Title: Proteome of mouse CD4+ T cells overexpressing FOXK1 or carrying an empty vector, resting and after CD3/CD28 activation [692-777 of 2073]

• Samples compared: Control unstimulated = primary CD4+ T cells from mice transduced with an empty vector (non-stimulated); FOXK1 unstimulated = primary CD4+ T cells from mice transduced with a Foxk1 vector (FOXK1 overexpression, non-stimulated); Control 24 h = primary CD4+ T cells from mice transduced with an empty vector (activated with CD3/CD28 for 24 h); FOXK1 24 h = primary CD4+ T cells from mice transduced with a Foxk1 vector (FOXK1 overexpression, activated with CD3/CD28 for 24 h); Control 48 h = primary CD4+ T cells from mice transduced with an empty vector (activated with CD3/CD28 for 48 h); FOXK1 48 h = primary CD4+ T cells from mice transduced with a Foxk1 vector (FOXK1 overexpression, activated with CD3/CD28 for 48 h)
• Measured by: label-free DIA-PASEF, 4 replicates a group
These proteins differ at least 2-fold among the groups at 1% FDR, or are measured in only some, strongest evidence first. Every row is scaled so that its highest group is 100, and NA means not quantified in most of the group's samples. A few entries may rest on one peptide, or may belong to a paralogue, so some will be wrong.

Slc38a1 (Sodium-coupled neutral amino acid symporter 1) [Q8K2P7]: Control unstimulated = 68, FOXK1 unstimulated = 33, Control 24 h = 100, FOXK1 24 h = 81, Control 48 h = 100, FOXK1 48 h = 73; Dpp4 (Dipeptidyl peptidase 4) [P28843]: Control unstimulated = 100, FOXK1 unstimulated = 82, Control 24 h = 74, FOXK1 24 h = 57, Control 48 h = 56, FOXK1 48 h = 43; Maoa (Amine oxidase [flavin-containing] A) [Q64133]: Control unstimulated = 42, FOXK1 unstimulated = 41, Control 24 h = 67, FOXK1 24 h = 57, Control 48 h = 100, FOXK1 48 h = 72; Cd44 (CD44 antigen) [P15379]: Control unstimulated = 42, FOXK1 unstimulated = 38, Control 24 h = 100, FOXK1 24 h = 99, Control 48 h = 65, FOXK1 48 h = 72; Ripk3 (Receptor-interacting serine/threonine-protein kinase 3) [Q9QZL0]: Control unstimulated = 100, FOXK1 unstimulated = 89, Control 24 h = 54, FOXK1 24 h = 44, Control 48 h = 63, FOXK1 48 h = 46; Dnajc16 (DnaJ homolog subfamily C member 16) [Q80TN4]: Control unstimulated = 36, FOXK1 unstimulated = 34, Control 24 h = 66, FOXK1 24 h = 74, Control 48 h = 81, FOXK1 48 h = 100; Stat2 (Signal transducer and activator of transcription) [Q9QXJ2]: Control unstimulated = 100, FOXK1 unstimulated = 90, Control 24 h = 53, FOXK1 24 h = 48, Control 48 h = 48, FOXK1 48 h = 41; Macroh2a1 (Core histone macro-H2A.1) [Q9QZQ8]: Control unstimulated = 100, FOXK1 unstimulated = 62, Control 24 h = 82, FOXK1 24 h = 48, Control 48 h = 50, FOXK1 48 h = 22; Zmat3 (Zinc finger matrin-type protein 3) [O54836]: Control unstimulated = 41, FOXK1 unstimulated = 41, Control 24 h = 71, FOXK1 24 h = 82, Control 48 h = 99, FOXK1 48 h = 100; Lpgat1 (Acyl-CoA:lysophosphatidylglycerol acyltransferase 1) [Q91YX5]: Control unstimulated = 38, FOXK1 unstimulated = 33, Control 24 h = 58, FOXK1 24 h = 64, Control 48 h = 82, FOXK1 48 h = 100; Rcsd1 (CapZ-interacting protein) [Q3UZA1]: Control unstimulated = 100, FOXK1 unstimulated = 87, Control 24 h = 48, FOXK1 24 h = 51, Control 48 h = 51, FOXK1 48 h = 49; Nop16 (Nucleolar protein 16) [Q9CPT5]: Control unstimulated = 47, FOXK1 unstimulated = 48, Control 24 h = 85, FOXK1 24 h = 96, Control 48 h = 100, FOXK1 48 h = 91; Terf1 (Telomeric repeat-binding factor 1) [P70371]: Control unstimulated = 100, FOXK1 unstimulated = 96, Control 24 h = 68, FOXK1 24 h = 46, Control 48 h = 47, FOXK1 48 h = 33; Txndc5 (Thioredoxin domain-containing protein 5) [Q91W90]: Control unstimulated = 41, FOXK1 unstimulated = 47, Control 24 h = 71, FOXK1 24 h = 80, Control 48 h = 96, FOXK1 48 h = 100; Bltp3b (Bridge-like lipid transfer protein family member 3B) [A2RSJ4]: Control unstimulated = 35, FOXK1 unstimulated = 34, Control 24 h = 60, FOXK1 24 h = 75, Control 48 h = 98, FOXK1 48 h = 100; Ndufaf4 (NADH dehydrogenase [ubiquinone] 1 alpha subcomplex assembly factor 4) [Q9D1H6]: Control unstimulated = 43, FOXK1 unstimulated = 46, Control 24 h = 84, FOXK1 24 h = 83, Control 48 h = 100, FOXK1 48 h = 96; Myo1f (Myosin IF) [Q8CG29]: Control unstimulated = 43, FOXK1 unstimulated = 100, Control 24 h = 42, FOXK1 24 h = 61, Control 48 h = 52, FOXK1 48 h = 64.
Brix1 (Ribosome biogenesis protein BRX1 homolog) [Q9DCA5]: Control unstimulated = 42, FOXK1 unstimulated = 42, Control 24 h = 82, FOXK1 24 h = 88, Control 48 h = 98, FOXK1 48 h = 100; Prkcb (Protein kinase C beta type) [P68404]: Control unstimulated = 89, FOXK1 unstimulated = 100, Control 24 h = 53, FOXK1 24 h = 57, Control 48 h = 34, FOXK1 48 h = 42; Nin (Ninein) [Q61043]: Control unstimulated = 100, FOXK1 unstimulated = 72, Control 24 h = 41, FOXK1 24 h = 40, Control 48 h = 46, FOXK1 48 h = 35; Slc19a2 (Thiamine transporter 1) [Q9EQN9]: Control unstimulated = 28, FOXK1 unstimulated = 27, Control 24 h = 75, FOXK1 24 h = 75, Control 48 h = 69, FOXK1 48 h = 100; Rplp2 (Large ribosomal subunit protein P2) [P99027]: Control unstimulated = 100, FOXK1 unstimulated = 82, Control 24 h = 76, FOXK1 24 h = 59, Control 48 h = 51, FOXK1 48 h = 25; Msh6 (DNA mismatch repair protein Msh6) [P54276]: Control unstimulated = 100, FOXK1 unstimulated = 91, Control 24 h = 69, FOXK1 24 h = 53, Control 48 h = 62, FOXK1 48 h = 45; Tmem65 (Transmembrane protein 65) [Q4VAE3]: Control unstimulated = 35, FOXK1 unstimulated = 41, Control 24 h = 89, FOXK1 24 h = 100, Control 48 h = 81, FOXK1 48 h = 85; Ces2c (Acylcarnitine hydrolase) [Q91WG0]: Control unstimulated = NA, FOXK1 unstimulated = NA, Control 24 h = 24, FOXK1 24 h = 61, Control 48 h = 35, FOXK1 48 h = 100; Fli1 (Friend leukemia integration 1 transcription factor) [P26323]: Control unstimulated = 87, FOXK1 unstimulated = 100, Control 24 h = 46, FOXK1 24 h = 56, Control 48 h = 53, FOXK1 48 h = 66; Ntmt1 (N-terminal Xaa-Pro-Lys N-methyltransferase 1) [Q8R2U4]: Control unstimulated = 38, FOXK1 unstimulated = 50, Control 24 h = 56, FOXK1 24 h = 71, Control 48 h = 70, FOXK1 48 h = 100; Hemk1 (MTRF1L release factor glutamine methyltransferase) [Q921L7]: Control unstimulated = 33, FOXK1 unstimulated = 34, Control 24 h = 54, FOXK1 24 h = 60, Control 48 h = 77, FOXK1 48 h = 100; Ndc80 (Kinetochore protein NDC80 homolog) [Q9D0F1]: Control unstimulated = 100, FOXK1 unstimulated = 84, Control 24 h = 68, FOXK1 24 h = 62, Control 48 h = 63, FOXK1 48 h = 48; Crtap (Cartilage-associated protein) [Q9CYD3]: Control unstimulated = 32, FOXK1 unstimulated = 40, Control 24 h = 79, FOXK1 24 h = 79, Control 48 h = 100, FOXK1 48 h = 87; N4bp2 (NEDD4 binding protein 2) [F8VQG7]: Control unstimulated = 96, FOXK1 unstimulated = 100, Control 24 h = 53, FOXK1 24 h = 52, Control 48 h = 39, FOXK1 48 h = 47; Map6 (Microtubule-associated protein 6) [Q7TSJ2]: Control unstimulated = 100, FOXK1 unstimulated = 57, Control 24 h = 41, FOXK1 24 h = 38, Control 48 h = 44, FOXK1 48 h = 32; Asrgl1 (Isoaspartyl peptidase/L-asparaginase) [Q8C0M9]: Control unstimulated = 93, FOXK1 unstimulated = 100, Control 24 h = 61, FOXK1 24 h = 55, Control 48 h = 56, FOXK1 48 h = 44; Sdhaf2 (Succinate dehydrogenase assembly factor 2, mitochondrial) [Q8C6I2]: Control unstimulated = 23, FOXK1 unstimulated = 46, Control 24 h = 53, FOXK1 24 h = 67, Control 48 h = 100, FOXK1 48 h = 79.
Mob2 (MOB kinase activator 2) [Q8VI63]: Control unstimulated = 100, FOXK1 unstimulated = 75, Control 24 h = 54, FOXK1 24 h = 43, Control 48 h = 40, FOXK1 48 h = 29; Tpd52 (Tumor protein D52) [Q62393]: Control unstimulated = 100, FOXK1 unstimulated = 93, Control 24 h = 63, FOXK1 24 h = 49, Control 48 h = 52, FOXK1 48 h = 33; Gigyf1 (GRB10-interacting GYF protein 1) [Q99MR1]: Control unstimulated = 100, FOXK1 unstimulated = 81, Control 24 h = 62, FOXK1 24 h = 45, Control 48 h = 65, FOXK1 48 h = 37; Sipa1 (Signal-induced proliferation associated gene 1) [E9Q0Y4]: Control unstimulated = 92, FOXK1 unstimulated = 100, Control 24 h = 51, FOXK1 24 h = 60, Control 48 h = 49, FOXK1 48 h = 61; Ttc17 (Tetratricopeptide repeat protein 17) [E9PVB5]: Control unstimulated = 29, FOXK1 unstimulated = 38, Control 24 h = 62, FOXK1 24 h = 78, Control 48 h = 81, FOXK1 48 h = 100; Inpp4b (phosphatidylinositol-3,4-bisphosphate 4-phosphatase) [E9PVM1]: Control unstimulated = 100, FOXK1 unstimulated = 74, Control 24 h = 62, FOXK1 24 h = 49, Control 48 h = 50, FOXK1 48 h = 42; Dennd1c (DENN domain-containing protein 1C) [Q8CFK6]: Control unstimulated = 100, FOXK1 unstimulated = 86, Control 24 h = 35, FOXK1 24 h = 43, Control 48 h = 37, FOXK1 48 h = 46; Septin1 (Septin-1) [P42209]: Control unstimulated = 100, FOXK1 unstimulated = 96, Control 24 h = 59, FOXK1 24 h = 55, Control 48 h = 48, FOXK1 48 h = 50; Dimt1 (Dimethyladenosine transferase) [Q9D0D4]: Control unstimulated = 47, FOXK1 unstimulated = 51, Control 24 h = 91, FOXK1 24 h = 100, Control 48 h = 100, FOXK1 48 h = 93; Pimreg (Protein PIMREG) [Q8BFY7]: Control unstimulated = 90, FOXK1 unstimulated = 100, Control 24 h = 37, FOXK1 24 h = 35, Control 48 h = 30, FOXK1 48 h = 29; Plcg1 (1-phosphatidylinositol 4,5-bisphosphate phosphodiesterase gamma-1) [Q62077]: Control unstimulated = 96, FOXK1 unstimulated = 100, Control 24 h = 59, FOXK1 24 h = 61, Control 48 h = 49, FOXK1 48 h = 63; S100a6 (Protein S100-A6) [P14069]: Control unstimulated = 70, FOXK1 unstimulated = 46, Control 24 h = 49, FOXK1 24 h = 23, Control 48 h = 100, FOXK1 48 h = 44; Col3a1 (Collagen alpha-1(III) chain) [P08121]: Control unstimulated = 100, FOXK1 unstimulated = 65, Control 24 h = 91, FOXK1 24 h = 53, Control 48 h = 64, FOXK1 48 h = 24; Ssbp3 (Single-stranded DNA-binding protein 3) [Q9D032]: Control unstimulated = 75, FOXK1 unstimulated = 100, Control 24 h = 39, FOXK1 24 h = 35, Control 48 h = 29, FOXK1 48 h = 31; Timeless (Protein timeless homolog) [Q9R1X4]: Control unstimulated = 100, FOXK1 unstimulated = 82, Control 24 h = 71, FOXK1 24 h = 52, Control 48 h = 59, FOXK1 48 h = 44; Siae (Sialate O-acetylesterase) [P70665]: Control unstimulated = 100, FOXK1 unstimulated = 94, Control 24 h = 83, FOXK1 24 h = 62, Control 48 h = 61, FOXK1 48 h = 44; Wdr44 (WD repeat-containing protein 44) [Q6NVE8]: Control unstimulated = 100, FOXK1 unstimulated = 85, Control 24 h = 51, FOXK1 24 h = 53, Control 48 h = 54, FOXK1 48 h = 45.
Hjurp (Holliday junction recognition protein) [E9QKG8]: Control unstimulated = 60, FOXK1 unstimulated = 100, Control 24 h = 42, FOXK1 24 h = 60, Control 48 h = 52, FOXK1 48 h = 59; Abr (Active breakpoint cluster region-related protein) [A0A571BG95]: Control unstimulated = 91, FOXK1 unstimulated = 100, Control 24 h = 51, FOXK1 24 h = 54, Control 48 h = 46, FOXK1 48 h = 58; Dock2 (Dedicator of cytokinesis protein 2) [Q8C3J5]: Control unstimulated = 89, FOXK1 unstimulated = 100, Control 24 h = 59, FOXK1 24 h = 64, Control 48 h = 50, FOXK1 48 h = 62; Elf1 (ETS-related transcription factor Elf-1) [Q60775]: Control unstimulated = 100, FOXK1 unstimulated = 87, Control 24 h = 52, FOXK1 24 h = 41, Control 48 h = 47, FOXK1 48 h = 39; Furin (Furin) [P23188]: Control unstimulated = NA, FOXK1 unstimulated = 24, Control 24 h = 69, FOXK1 24 h = 68, Control 48 h = 95, FOXK1 48 h = 100; Slc12a2 (Solute carrier family 12 member 2) [P55012]: Control unstimulated = 42, FOXK1 unstimulated = 55, Control 24 h = 81, FOXK1 24 h = 83, Control 48 h = 96, FOXK1 48 h = 100; Ptpn5 (Tyrosine-protein phosphatase non-receptor type 5) [P54830]: Control unstimulated = 25, FOXK1 unstimulated = 27, Control 24 h = 31, FOXK1 24 h = 58, Control 48 h = 43, FOXK1 48 h = 100; Trgc4 (T cell receptor gamma, constant 4) [A0A075B6C7]: Control unstimulated = 27, FOXK1 unstimulated = 44, Control 24 h = 22, FOXK1 24 h = 25, Control 48 h = 83, FOXK1 48 h = 100; Trim34a (E3 ubiquitin-protein ligase TRIM34A) [Q99PP6]: Control unstimulated = 100, FOXK1 unstimulated = 90, Control 24 h = 52, FOXK1 24 h = 40, Control 48 h = 42, FOXK1 48 h = 37; Naga (Alpha-N-acetylgalactosaminidase) [Q9QWR8]: Control unstimulated = 96, FOXK1 unstimulated = 100, Control 24 h = 44, FOXK1 24 h = 47, Control 48 h = 38, FOXK1 48 h = 47; Pbk (Lymphokine-activated killer T-cell-originated protein kinase) [Q9JJ78]: Control unstimulated = 73, FOXK1 unstimulated = 100, Control 24 h = 53, FOXK1 24 h = 68, Control 48 h = 41, FOXK1 48 h = 57; Mfge8 (Lactadherin) [P21956]: Control unstimulated = 67, FOXK1 unstimulated = 37, Control 24 h = 59, FOXK1 24 h = 37, Control 48 h = 100, FOXK1 48 h = 56; Mef2d (Myocyte enhancer factor 2D) [Q921S6]: Control unstimulated = 99, FOXK1 unstimulated = 100, Control 24 h = 68, FOXK1 24 h = 60, Control 48 h = 50, FOXK1 48 h = 43; Gng2 (Guanine nucleotide-binding protein G(I)/G(S)/G(O) subunit gamma-2) [P63213]: Control unstimulated = 100, FOXK1 unstimulated = 73, Control 24 h = 76, FOXK1 24 h = 36, Control 48 h = 51, FOXK1 48 h = 28; Psph (Phosphoserine phosphatase) [Q99LS3]: Control unstimulated = 86, FOXK1 unstimulated = 100, Control 24 h = 47, FOXK1 24 h = 60, Control 48 h = 48, FOXK1 48 h = 59; Chek2 (Serine/threonine-protein kinase Chk2) [Q9Z265]: Control unstimulated = 100, FOXK1 unstimulated = 90, Control 24 h = 47, FOXK1 24 h = 40, Control 48 h = 44, FOXK1 48 h = 41; Cpm (Carboxypeptidase M) [Q80V42]: Control unstimulated = 100, FOXK1 unstimulated = 76, Control 24 h = 65, FOXK1 24 h = 53, Control 48 h = 35, FOXK1 48 h = 42.
Ptdss1 (Phosphatidylserine synthase 1) [Q99LH2]: Control unstimulated = 40, FOXK1 unstimulated = 44, Control 24 h = 68, FOXK1 24 h = 77, Control 48 h = 78, FOXK1 48 h = 100; H2-Ab1 (H-2 class II histocompatibility antigen, A beta chain) [P14483]: Control unstimulated = 48, FOXK1 unstimulated = 47, Control 24 h = 45, FOXK1 24 h = 30, Control 48 h = 100, FOXK1 48 h = 34; Eogt (EGF domain-specific O-linked N-acetylglucosamine transferase) [Q8BYW9]: Control unstimulated = 39, FOXK1 unstimulated = 46, Control 24 h = 69, FOXK1 24 h = 72, Control 48 h = 94, FOXK1 48 h = 100; Manf (Mesencephalic astrocyte-derived neurotrophic factor) [Q9CXI5]: Control unstimulated = 43, FOXK1 unstimulated = 46, Control 24 h = 77, FOXK1 24 h = 78, Control 48 h = 100, FOXK1 48 h = 85; Smpd1 (Sphingomyelin phosphodiesterase) [Q04519]: Control unstimulated = 100, FOXK1 unstimulated = 95, Control 24 h = 41, FOXK1 24 h = 41, Control 48 h = 39, FOXK1 48 h = 43; Akna (Microtubule organization protein AKNA) [Q80VW7]: Control unstimulated = 98, FOXK1 unstimulated = 100, Control 24 h = 47, FOXK1 24 h = 57, Control 48 h = 56, FOXK1 48 h = 66; Plxnd1 (Plexin-D1) [Q3UH93]: Control unstimulated = 22, FOXK1 unstimulated = 32, Control 24 h = 33, FOXK1 24 h = 62, Control 48 h = 36, FOXK1 48 h = 100; Itgb1 (Integrin beta-1) [P09055]: Control unstimulated = 48, FOXK1 unstimulated = 59, Control 24 h = 85, FOXK1 24 h = 96, Control 48 h = 100, FOXK1 48 h = 97; Hccs (Holocytochrome c-type synthase) [P53702]: Control unstimulated = 48, FOXK1 unstimulated = 45, Control 24 h = 80, FOXK1 24 h = 72, Control 48 h = 100, FOXK1 48 h = 79; Cnpy3 (Protein canopy homolog 3) [Q9DAU1]: Control unstimulated = 36, FOXK1 unstimulated = 47, Control 24 h = 68, FOXK1 24 h = 78, Control 48 h = 86, FOXK1 48 h = 100; Senp7 (Sentrin-specific protease 7) [Q8BUH8]: Control unstimulated = 100, FOXK1 unstimulated = 91, Control 24 h = 55, FOXK1 24 h = 46, Control 48 h = 44, FOXK1 48 h = 39; Spring1 (SREBP regulating gene protein) [Q8BTG6]: Control unstimulated = NA, FOXK1 unstimulated = 19, Control 24 h = 52, FOXK1 24 h = 74, Control 48 h = 72, FOXK1 48 h = 100; Cbx3 (Chromobox protein homolog 3) [P23198]: Control unstimulated = 100, FOXK1 unstimulated = 92, Control 24 h = 63, FOXK1 24 h = 55, Control 48 h = 50, FOXK1 48 h = 45; Hide1 (Protein HIDE1) [Q75VT8]: Control unstimulated = 100, FOXK1 unstimulated = 86, Control 24 h = 27, FOXK1 24 h = 21, Control 48 h = 39, FOXK1 48 h = NA; Nip7 (60S ribosome subunit biogenesis protein NIP7 homolog) [Q9CXK8]: Control unstimulated = 46, FOXK1 unstimulated = 49, Control 24 h = 91, FOXK1 24 h = 87, Control 48 h = 100, FOXK1 48 h = 97; Ctss (Cathepsin S) [O70370]: Control unstimulated = 100, FOXK1 unstimulated = 66, Control 24 h = 72, FOXK1 24 h = 47, Control 48 h = 71, FOXK1 48 h = 34; Tsc22d4 (TSC22 domain family protein 4) [Q9EQN3]: Control unstimulated = 93, FOXK1 unstimulated = 100, Control 24 h = 58, FOXK1 24 h = 60, Control 48 h = 46, FOXK1 48 h = 43.
Abhd13 (Protein ABHD13) [Q80UX8]: Control unstimulated = 24, FOXK1 unstimulated = 30, Control 24 h = 57, FOXK1 24 h = 75, Control 48 h = 73, FOXK1 48 h = 100.